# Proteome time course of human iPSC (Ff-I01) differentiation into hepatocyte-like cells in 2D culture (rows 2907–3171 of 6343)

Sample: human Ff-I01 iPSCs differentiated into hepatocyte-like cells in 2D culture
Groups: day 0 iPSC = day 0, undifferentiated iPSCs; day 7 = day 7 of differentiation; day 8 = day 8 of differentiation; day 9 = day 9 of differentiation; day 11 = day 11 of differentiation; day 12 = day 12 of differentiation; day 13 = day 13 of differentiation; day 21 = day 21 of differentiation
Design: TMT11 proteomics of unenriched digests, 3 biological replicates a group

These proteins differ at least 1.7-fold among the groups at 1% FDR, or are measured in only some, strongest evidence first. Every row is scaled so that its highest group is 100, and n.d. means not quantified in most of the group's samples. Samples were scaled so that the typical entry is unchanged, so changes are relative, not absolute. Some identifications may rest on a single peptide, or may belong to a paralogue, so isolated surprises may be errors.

| Gene | day 0 iPSC | day 7 | day 8 | day 9 | day 11 | day 12 | day 13 | day 21 |
| --- | --- | --- | --- | --- | --- | --- | --- | --- |
| PTPRJ | 28 | 49 | 47 | 46 | 54 | 80 | 100 | 78 |
| PPP5C | 100 | 41 | 41 | 47 | 40 | 35 | 28 | 23 |
| FADD | 100 | 73 | 75 | 49 | 31 | 31 | 27 | 39 |
| GNAI1 | 39 | 51 | 48 | 38 | 28 | 35 | 40 | 100 |
| KCTD21 | 21 | 35 | 37 | 40 | 40 | 53 | 51 | 100 |
| PHLDB1 | 88 | 37 | 40 | 56 | 96 | 99 | 100 | 36 |
| ILF2 | 83 | 100 | 92 | 83 | 79 | 62 | 61 | 36 |
| POLR3C | 100 | 67 | 68 | 67 | 57 | 48 | 45 | 33 |
| SPTBN1 | 37 | 36 | 39 | 41 | 44 | 45 | 55 | 100 |
| LASP1 | 32 | 25 | 19 | 28 | 36 | 39 | 48 | 100 |
| EOGT | 24 | 78 | 60 | 54 | 44 | 46 | 47 | 100 |
| GMPPA | 36 | 34 | 32 | 28 | 27 | 34 | 37 | 100 |
| GTF3C1 | 77 | 100 | 95 | 95 | 89 | 75 | 61 | 36 |
| MPP2 | 76 | 100 | 84 | 70 | 39 | 29 | 28 | 37 |
| OTUD6B | 100 | 75 | 74 | 83 | 54 | 45 | 41 | 34 |
| MYO1B | 30 | 75 | 100 | 86 | 64 | 65 | 54 | 46 |
| SNAP47 | 91 | 95 | 100 | 67 | 33 | 37 | 34 | 21 |
| TRIM59 | 59 | 90 | 83 | 100 | 83 | 55 | 44 | 28 |
| PRNPIP | 100 | 48 | 36 | 45 | 43 | 37 | 35 | 22 |
| RDH14 | 26 | 67 | 68 | 52 | 55 | 70 | 75 | 100 |
| CPPED1 | 38 | 24 | 20 | 35 | 53 | 56 | 67 | 100 |
| ZMAT3 | 29 | 75 | 100 | 91 | 77 | 56 | 56 | 43 |
| GPAA1 | 27 | 49 | 60 | 56 | 72 | 83 | 76 | 100 |
| MIGA2 | 25 | 28 | 30 | 27 | 26 | 34 | 43 | 100 |
| SMARCA5 | 82 | 98 | 100 | 91 | 74 | 72 | 38 | 27 |
| SERF2 | 22 | 39 | 50 | 54 | 60 | 67 | 63 | 100 |
| STK25 | 46 | 42 | 51 | 54 | 38 | 33 | 30 | 100 |
| BCL2L13 | 38 | 38 | 36 | 35 | 43 | 52 | 69 | 100 |
| AVEN | 100 | 37 | 31 | 36 | 38 | 40 | 37 | 43 |
| SRRM1 | 76 | 98 | 100 | 99 | 47 | 39 | 31 | 21 |
| SLC25A28 | 26 | 95 | 89 | 63 | 72 | 98 | 93 | 100 |
| DENND4C | 77 | 36 | 45 | 50 | 68 | 73 | 75 | 100 |
| MARCHF5 | 28 | 43 | 44 | 43 | 45 | 58 | 59 | 100 |
| SGCE | 25 | 38 | 48 | 45 | 44 | 73 | 100 | 44 |
| HTD2 | 25 | 54 | 60 | 54 | 78 | 94 | 100 | 91 |
| ARMC6 | 100 | 60 | 55 | 45 | 31 | 29 | 28 | 45 |
| PRKCQ | 43 | 100 | 84 | 72 | 41 | 38 | 29 | 22 |
| DCUN1D3 | 31 | 76 | 81 | 75 | 55 | 65 | 86 | 100 |
| CWC22 | 91 | 100 | 89 | 82 | 72 | 60 | 59 | 37 |
| VAV2 | 70 | 28 | 36 | 45 | 74 | 88 | 100 | 95 |
| SND1 | 40 | 38 | 35 | 39 | 35 | 39 | 43 | 100 |
| TOMM34 | 100 | 42 | 42 | 45 | 41 | 36 | 29 | 25 |
| LRATD2 | 32 | 100 | 74 | 61 | 51 | 56 | 68 | 49 |
| NKX2-8 | 22 | 23 | 32 | 56 | 87 | 83 | 98 | 100 |
| MGA | 73 | 100 | 93 | 90 | 78 | 67 | 63 | 37 |
| TKT | 100 | 30 | 21 | 26 | 22 | 19 | 21 | 21 |
| POLR2F | 85 | 100 | 88 | 86 | 73 | 59 | 67 | 38 |
| RAB6B | 42 | 52 | 53 | 35 | 27 | 21 | 25 | 100 |
| ZNF519 | 89 | 78 | 100 | 89 | 63 | 43 | 41 | 17 |
| CUTA | 100 | 30 | 26 | 31 | 34 | 33 | 37 | 59 |
| FBN1 | 15 | 32 | 29 | 36 | 42 | 49 | 100 | 35 |
| AP1G1 | 64 | 36 | 36 | 38 | 47 | 59 | 65 | 100 |
| ATAD3A | 28 | 48 | 49 | 39 | 48 | 56 | 71 | 100 |
| CDC42BPA | 62 | 29 | 29 | 36 | 44 | 49 | 57 | 100 |
| PRKAA1 | 34 | 32 | 34 | 37 | 36 | 45 | 33 | 100 |
| ARID1A | 93 | 100 | 88 | 81 | 79 | 64 | 66 | 35 |
| ST7 | 23 | 27 | 29 | 23 | 59 | 69 | 93 | 100 |
| BAP1 | 42 | 100 | 77 | 69 | 58 | 42 | 47 | 35 |
| TNPO1 | 100 | 65 | 66 | 66 | 59 | 57 | 51 | 34 |
| IFT172 | 100 | 66 | 62 | 63 | 60 | 41 | 50 | 29 |
| ANKRD46 | 27 | 68 | 74 | 58 | 75 | 100 | 92 | 65 |
| KYAT3 | 100 | 38 | 41 | 44 | 46 | 53 | 63 | 62 |
| C16orf58 | 24 | 62 | 71 | 59 | 76 | 89 | 74 | 100 |
| CHD1 | 97 | 100 | 90 | 99 | 88 | 84 | 55 | 33 |
| BPTF | 87 | 94 | 100 | 89 | 77 | 69 | 55 | 34 |
| ABHD4 | 44 | 41 | 31 | 34 | 33 | 33 | 35 | 100 |
| SRSF3 | 54 | 100 | 81 | 92 | 67 | 56 | 66 | 30 |
| VARS | 100 | 51 | 52 | 45 | 42 | 41 | 35 | 59 |
| PKP3 | 16 | 25 | 21 | 22 | 38 | 81 | 100 | 78 |
| STXBP4 | 72 | 100 | 81 | 83 | 87 | 73 | 80 | 31 |
| ZC4H2 | 100 | 69 | 49 | 42 | 26 | 18 | 19 | 19 |
| BAX | 77 | 81 | 100 | 98 | 85 | 81 | 74 | 33 |
| FDXR | 48 | 83 | 100 | 84 | 65 | 48 | 42 | 32 |
| SYN1 | 100 | 23 | 24 | 30 | 33 | 28 | 38 | 33 |
| ITGB6 | 28 | 29 | 44 | 52 | 55 | 68 | 85 | 100 |
| SNAP23 | 46 | 35 | 44 | 44 | 60 | 79 | 100 | 99 |
| CHP1 | 31 | 94 | 95 | 100 | 84 | 94 | 88 | 81 |
| YY1AP1 | 100 | 99 | 95 | 85 | 76 | 56 | 48 | 38 |
| ACOT9 | 33 | 34 | 38 | 32 | 36 | 46 | 58 | 100 |
| SMARCB1 | 100 | 99 | 98 | 99 | 94 | 69 | 66 | 35 |
| ACAP2 | 100 | 38 | 43 | 36 | 30 | 32 | 28 | 31 |
| FAM3C | 27 | 54 | 71 | 53 | 77 | 87 | 100 | 65 |
| GALNT11 | 23 | 50 | 59 | 68 | 62 | 76 | 100 | 75 |
| RGPD8 | 42 | 100 | 90 | 68 | 52 | 46 | 39 | 30 |
| RAB2A | 26 | 57 | 63 | 43 | 47 | 67 | 72 | 100 |
| FKBP15 | 53 | 33 | 43 | 53 | 67 | 78 | 73 | 100 |
| NMRAL1 | 100 | 35 | 38 | 38 | 30 | 30 | 27 | 37 |
| CASP3 | 100 | 31 | 27 | 31 | 24 | 33 | 40 | 68 |
| TOR3A | 100 | 93 | 97 | 85 | 45 | 37 | 24 | 32 |
| RBM12 | 100 | 79 | 63 | 75 | 64 | 45 | 44 | 22 |
| TRA2B | 47 | 100 | 99 | 92 | 73 | 60 | 66 | 30 |
| IRF3 | 100 | 35 | 28 | 34 | 25 | 26 | 23 | 27 |
| IARS1 | 100 | 38 | 42 | 43 | 47 | 46 | 41 | 34 |
| CMBL | 47 | 16 | 19 | 26 | 30 | 34 | 52 | 100 |
| LANCL1 | 100 | 47 | 51 | 54 | 39 | 34 | 28 | 29 |
| RFFL | 30 | 53 | 69 | 76 | 71 | 83 | 100 | 60 |
| FGD4 | 58 | 37 | 35 | 33 | 35 | 46 | 57 | 100 |
| ZBTB7B | 21 | 74 | 62 | 56 | 54 | 53 | 49 | 100 |
| MVB12A | 90 | 95 | 100 | 87 | 84 | 73 | 61 | 32 |
| SNAPC4 | 78 | 100 | 70 | 74 | 58 | 46 | 49 | 27 |
| HACD3 | 29 | 93 | 100 | 87 | 79 | 90 | 72 | 96 |
| CARMIL2 | 100 | 81 | 68 | 64 | 42 | 35 | 32 | 23 |
| EIF4EBP2 | 100 | 29 | 36 | 54 | 55 | 53 | 47 | 21 |
| C1orf174 | 92 | 100 | 83 | 63 | 38 | 37 | 28 | 29 |
| CEP97 | 100 | 54 | 49 | 70 | 36 | 25 | 21 | 28 |
| H7C0C1 | 100 | 42 | 61 | 40 | 24 | 20 | 30 | 20 |
| BRI3BP | 27 | 81 | 65 | 60 | 55 | 68 | 62 | 100 |
| SELENBP1 | 100 | 19 | 26 | 33 | 42 | 37 | 39 | 69 |
| MEX3C | 100 | 47 | 55 | 69 | 53 | 54 | 49 | 26 |
| UTP4 | 76 | 100 | 87 | 70 | 67 | 65 | 56 | 28 |
| CAPN2 | 36 | 27 | 27 | 35 | 31 | 38 | 39 | 100 |
| UNC119B | 100 | 71 | 69 | 77 | 62 | 58 | 50 | 29 |
| SEC24C | 37 | 30 | 34 | 41 | 49 | 52 | 63 | 100 |
| CIT | 100 | 39 | 34 | 47 | 33 | 24 | 30 | 26 |
| ABCD4 | 29 | 100 | 94 | 68 | 46 | 50 | 49 | 85 |
| BCORL1 | 25 | 100 | 89 | 76 | 94 | 95 | 85 | 43 |
| ERAP1 | 52 | 35 | 36 | 35 | 40 | 43 | 53 | 100 |
| PARD3 | 73 | 100 | 81 | 68 | 58 | 55 | 55 | 35 |
| KSR1 | 100 | 45 | 41 | 37 | 31 | 33 | 27 | 28 |
| USP25 | 100 | 35 | 31 | 39 | 41 | 41 | 39 | 52 |
| RNF40 | 87 | 100 | 85 | 82 | 68 | 53 | 50 | 38 |
| TMEM222 | 29 | 57 | 45 | 43 | 51 | 56 | 59 | 100 |
| DNAJB9 | 25 | 60 | 52 | 54 | 57 | 62 | 94 | 100 |
| CDKN1B | 20 | 100 | 64 | 37 | 36 | 39 | 37 | 30 |
| ACO2 | 33 | 33 | 42 | 37 | 49 | 67 | 76 | 100 |
| RNF169 | 68 | 100 | 80 | 74 | 65 | 48 | 42 | 33 |
| CNNM4 | 29 | 100 | 91 | 82 | 73 | 80 | 76 | 37 |
| MATR3 | 61 | 100 | 77 | 74 | 63 | 56 | 56 | 33 |
| TSEN15 | 100 | 28 | 30 | 36 | 32 | 32 | 25 | 27 |
| SACS | 23 | 6 | 10 | 10 | 15 | 22 | 32 | 100 |
| ALG12 | 22 | 53 | 60 | 50 | 52 | 53 | 49 | 100 |
| CKB | 18 | 31 | 42 | 78 | 90 | 77 | 59 | 100 |
| NIBAN2 | 100 | 27 | 27 | 35 | 40 | 35 | 33 | 27 |
| ATP2A2 | 26 | 79 | 87 | 65 | 70 | 93 | 90 | 100 |
| PDE6D | 100 | 87 | 79 | 78 | 41 | 34 | 32 | 36 |
| LMAN2L | 32 | 77 | 77 | 70 | 75 | 80 | 75 | 100 |
| RAB1B | 34 | 44 | 43 | 38 | 49 | 60 | 62 | 100 |
| CXXC4 | 18 | 36 | 53 | 71 | 88 | 100 | 83 | 26 |
| CWF19L2 | 99 | 99 | 100 | 91 | 77 | 60 | 62 | 40 |
| RRM2B | 100 | 27 | 36 | 46 | 31 | 28 | 23 | 22 |
| ARMH3 | 39 | 36 | 42 | 40 | 42 | 49 | 54 | 100 |
| HMG20A | 57 | 100 | 94 | 88 | 85 | 62 | 62 | 38 |
| HN1 | 100 | 23 | 20 | 30 | 31 | 30 | 29 | 33 |
| SIRT2 | 21 | 26 | 32 | 26 | 30 | 36 | 44 | 100 |
| GLS | 24 | 100 | 74 | 72 | 47 | 54 | 48 | 32 |
| FLNC | 29 | 29 | 34 | 27 | 31 | 42 | 49 | 100 |
| SRGAP1 | 44 | 23 | 37 | 42 | 93 | 100 | 73 | 39 |
| RAB24 | 31 | 51 | 53 | 48 | 64 | 97 | 100 | 88 |
| DUSP22 | 32 | 33 | 48 | 51 | 57 | 70 | 77 | 100 |
| PRUNE1 | 100 | 35 | 35 | 31 | 27 | 30 | 25 | 48 |
| PSME3IP1 | 100 | 66 | 48 | 62 | 42 | 27 | 27 | 25 |
| EED | 95 | 100 | 85 | 78 | 60 | 51 | 46 | 34 |
| MORC2 | 61 | 100 | 83 | 72 | 57 | 45 | 37 | 34 |
| METAP1 | 100 | 49 | 56 | 57 | 56 | 59 | 47 | 36 |
| POMP | 100 | 59 | 56 | 67 | 57 | 48 | 30 | 25 |
| CHD7 | 89 | 94 | 85 | 94 | 100 | 85 | 59 | 34 |
| PAK1IP1 | 100 | 96 | 83 | 77 | 50 | 48 | 43 | 36 |
| TAOK3 | 23 | 26 | 37 | 43 | 51 | 77 | 68 | 100 |
| CMIP | 100 | 33 | 39 | 46 | 54 | 50 | 52 | 35 |
| CARMIL1 | 100 | 36 | 42 | 62 | 80 | 83 | 73 | 41 |
| ATG4C | 100 | 32 | 32 | 32 | 27 | 32 | 29 | 30 |
| ERGIC2 | 30 | 91 | 94 | 74 | 79 | 77 | 79 | 100 |
| RAB9A | 28 | 58 | 58 | 42 | 44 | 46 | 47 | 100 |
| JTB | 28 | 46 | 50 | 41 | 54 | 62 | 70 | 100 |
| ACTR5 | 100 | 98 | 100 | 77 | 60 | 50 | 47 | 27 |
| PAN2 | 100 | 37 | 40 | 40 | 39 | 35 | 31 | 28 |
| TLE3 | 100 | 90 | 72 | 82 | 64 | 49 | 47 | 29 |
| YES1 | 28 | 48 | 43 | 47 | 54 | 69 | 88 | 100 |
| BUD23 | 95 | 100 | 82 | 74 | 68 | 51 | 40 | 36 |
| WDR77 | 100 | 48 | 45 | 50 | 40 | 31 | 28 | 31 |
| H7C0S8 | 51 | 100 | 85 | 64 | 63 | 49 | 50 | 20 |
| NRAS | 31 | 56 | 58 | 57 | 70 | 83 | 90 | 100 |
| POLR1D | 100 | 98 | 86 | 86 | 78 | 63 | 63 | 37 |
| BCAS2 | 66 | 100 | 92 | 79 | 64 | 57 | 52 | 31 |
| H2AZ2 | 100 | 76 | 75 | 81 | 91 | 81 | 49 | 27 |
| NRF1 | 80 | 100 | 84 | 79 | 76 | 56 | 55 | 36 |
| SUDS3 | 100 | 92 | 78 | 82 | 70 | 57 | 60 | 37 |
| MAGI1 | 96 | 40 | 36 | 40 | 65 | 79 | 84 | 100 |
| TCOF1 | 82 | 100 | 73 | 61 | 56 | 54 | 61 | 36 |
| ATG2B | 66 | 30 | 29 | 32 | 38 | 46 | 46 | 100 |
| SPECC1L | 60 | 34 | 35 | 39 | 35 | 35 | 39 | 100 |
| CASC3 | 100 | 75 | 70 | 88 | 83 | 58 | 54 | 31 |
| ELP2 | 100 | 38 | 33 | 37 | 36 | 34 | 29 | 36 |
| USP42 | 98 | 100 | 73 | 70 | 65 | 54 | 52 | 32 |
| HEBP1 | 100 | 34 | 37 | 38 | 40 | 49 | 55 | 87 |
| MARCHF6 | 28 | 84 | 85 | 85 | 90 | 100 | 95 | 67 |
| MED4 | 79 | 100 | 86 | 85 | 70 | 58 | 57 | 36 |
| TJP3 | 25 | 29 | 28 | 35 | 40 | 52 | 74 | 100 |
| SHC1 | 100 | 47 | 47 | 39 | 33 | 36 | 42 | 52 |
| MORF4L1 | 64 | 87 | 87 | 100 | 72 | 59 | 39 | 32 |
| RBM8A | 82 | 100 | 83 | 89 | 72 | 59 | 61 | 34 |
| MYO1E | 91 | 38 | 35 | 34 | 37 | 39 | 33 | 100 |
| CARS2 | 29 | 38 | 45 | 32 | 38 | 56 | 70 | 100 |
| ZFPM1 | 22 | 41 | 61 | 100 | 65 | 45 | 43 | 27 |
| H2BC11 | 72 | 84 | 100 | 97 | 95 | 77 | 56 | 29 |
| TUBB6 | 73 | 77 | 100 | 91 | 62 | 53 | 38 | 26 |
| CSDE1 | 100 | 40 | 39 | 41 | 39 | 34 | 32 | 38 |
| ABHD11 | 24 | 44 | 58 | 54 | 63 | 66 | 69 | 100 |
| RBM39 | 80 | 100 | 78 | 86 | 67 | 59 | 57 | 38 |
| PDIA3 | 30 | 45 | 42 | 36 | 49 | 63 | 80 | 100 |
| SETD9 | 44 | 37 | 35 | 28 | 39 | 44 | 62 | 100 |
| PHF10 | 56 | 100 | 75 | 83 | 70 | 50 | 46 | 22 |
| ESS2 | 78 | 100 | 93 | 82 | 66 | 53 | 51 | 38 |
| LARP4 | 41 | 48 | 39 | 31 | 34 | 35 | 41 | 100 |
| WDR33 | 52 | 100 | 89 | 76 | 60 | 62 | 57 | 31 |
| VMA22 | 31 | 100 | 92 | 86 | 77 | 69 | 79 | 82 |
| KANK1 | 43 | 35 | 35 | 44 | 66 | 80 | 100 | 69 |
| NCL | 95 | 100 | 80 | 79 | 73 | 64 | 64 | 36 |
| AASS | 100 | 29 | 36 | 36 | 56 | 53 | 68 | 64 |
| CSGALNACT2 | 30 | 50 | 53 | 50 | 56 | 80 | 100 | 86 |
| STAM | 45 | 35 | 39 | 53 | 61 | 66 | 72 | 100 |
| GFPT1 | 41 | 28 | 30 | 33 | 36 | 49 | 51 | 100 |
| NENF | 28 | 100 | 97 | 71 | 60 | 57 | 58 | 70 |
| SLC9A1 | 35 | 100 | 99 | 86 | 75 | 74 | 60 | 34 |
| PPWD1 | 100 | 76 | 64 | 68 | 59 | 52 | 49 | 33 |
| TBCE | 100 | 44 | 46 | 45 | 35 | 38 | 33 | 32 |
| DDR1 | 33 | 50 | 51 | 42 | 61 | 90 | 100 | 83 |
| HMCES | 100 | 76 | 81 | 56 | 34 | 33 | 30 | 33 |
| HNRNPA0 | 64 | 100 | 78 | 72 | 81 | 67 | 66 | 33 |
| DENND1A | 92 | 31 | 36 | 38 | 66 | 87 | 100 | 67 |
| COX7A2L | 41 | 33 | 30 | 35 | 46 | 51 | 71 | 100 |
| BIRC6 | 100 | 35 | 41 | 45 | 56 | 69 | 54 | 40 |
| METTL26 | 100 | 30 | 32 | 37 | 32 | 37 | 32 | 53 |
| FHIP1B | 40 | 48 | 53 | 53 | 62 | 78 | 91 | 100 |
| RBM6 | 52 | 100 | 86 | 82 | 68 | 56 | 63 | 34 |
| ADAMTS12 | 19 | 44 | 64 | 100 | 83 | 73 | 60 | 11 |
| IDI1 | 53 | 22 | 26 | 26 | 25 | 38 | 62 | 100 |
| PPCS | 50 | 24 | 26 | 31 | 38 | 37 | 39 | 100 |
| NSUN6 | 100 | 44 | 46 | 41 | 39 | 33 | 31 | 59 |
| SPOUT1 | 47 | 100 | 82 | 66 | 46 | 38 | 46 | 31 |
| PPP6C | 100 | 39 | 34 | 31 | 29 | 32 | 24 | 29 |
| GATD3 | 27 | 42 | 48 | 42 | 55 | 66 | 76 | 100 |
| PELI1 | 65 | 100 | 87 | 69 | 43 | 34 | 32 | 34 |
| PLD3 | 34 | 27 | 39 | 41 | 39 | 43 | 59 | 100 |
| REST | 21 | 100 | 80 | 73 | 75 | 67 | 63 | 33 |
| NAV2 | 16 | 68 | 79 | 100 | 71 | 73 | 83 | 96 |
| HSCB | 28 | 42 | 34 | 28 | 31 | 36 | 47 | 100 |
| FAM175A | 86 | 100 | 84 | 82 | 62 | 43 | 42 | 39 |
| SYNGR3 | 45 | 100 | 68 | 76 | 47 | 35 | 37 | 20 |
| MSANTD3 | 87 | 100 | 94 | 92 | 89 | 78 | 58 | 24 |
| METTL13 | 100 | 56 | 54 | 52 | 39 | 38 | 35 | 55 |
| IMPA1 | 100 | 42 | 39 | 47 | 35 | 31 | 27 | 22 |
| ZNF292 | 57 | 99 | 100 | 85 | 68 | 61 | 48 | 32 |
| DICER1 | 100 | 35 | 40 | 46 | 58 | 55 | 51 | 64 |
| ABCA7 | 25 | 35 | 50 | 62 | 47 | 51 | 53 | 100 |
| RPL18A | 100 | 27 | 39 | 40 | 52 | 54 | 40 | 71 |
| PNMA8B | 29 | 100 | 84 | 53 | 36 | 32 | 34 | 36 |
| TBC1D4 | 100 | 19 | 18 | 17 | 24 | 30 | 35 | 21 |
| ENTPD4 | 28 | 74 | 95 | 84 | 85 | 95 | 100 | 92 |
| CIBAR1 | 36 | 100 | 84 | 65 | 59 | 58 | 59 | 29 |
| GSE1 | 54 | 100 | 70 | 54 | 50 | 34 | 37 | 29 |
| FHIP2B | 35 | 65 | 62 | 60 | 91 | 99 | 100 | 92 |
| GPN1 | 100 | 37 | 35 | 38 | 37 | 33 | 24 | 27 |
| THBS1 | 31 | 30 | 26 | 34 | 80 | 71 | 94 | 100 |
| ANAPC1 | 100 | 43 | 43 | 47 | 41 | 39 | 36 | 32 |
| RPP30 | 100 | 91 | 79 | 69 | 62 | 54 | 55 | 42 |
| DHX16 | 60 | 100 | 94 | 86 | 72 | 60 | 52 | 41 |
| MAP1LC3B | 100 | 61 | 49 | 41 | 34 | 29 | 32 | 42 |
| CTU2 | 100 | 42 | 44 | 42 | 37 | 35 | 28 | 29 |
| FZD8 | 19 | 100 | 43 | 43 | 36 | 30 | 33 | 39 |
| RAD21 | 100 | 94 | 84 | 84 | 78 | 62 | 59 | 38 |
| ACVR1B | 31 | 45 | 45 | 46 | 71 | 89 | 100 | 50 |
| RBM26 | 61 | 100 | 87 | 80 | 71 | 55 | 62 | 39 |
| TXNDC16 | 47 | 65 | 100 | 96 | 75 | 74 | 73 | 25 |
| TMEM131 | 28 | 67 | 83 | 65 | 79 | 100 | 84 | 66 |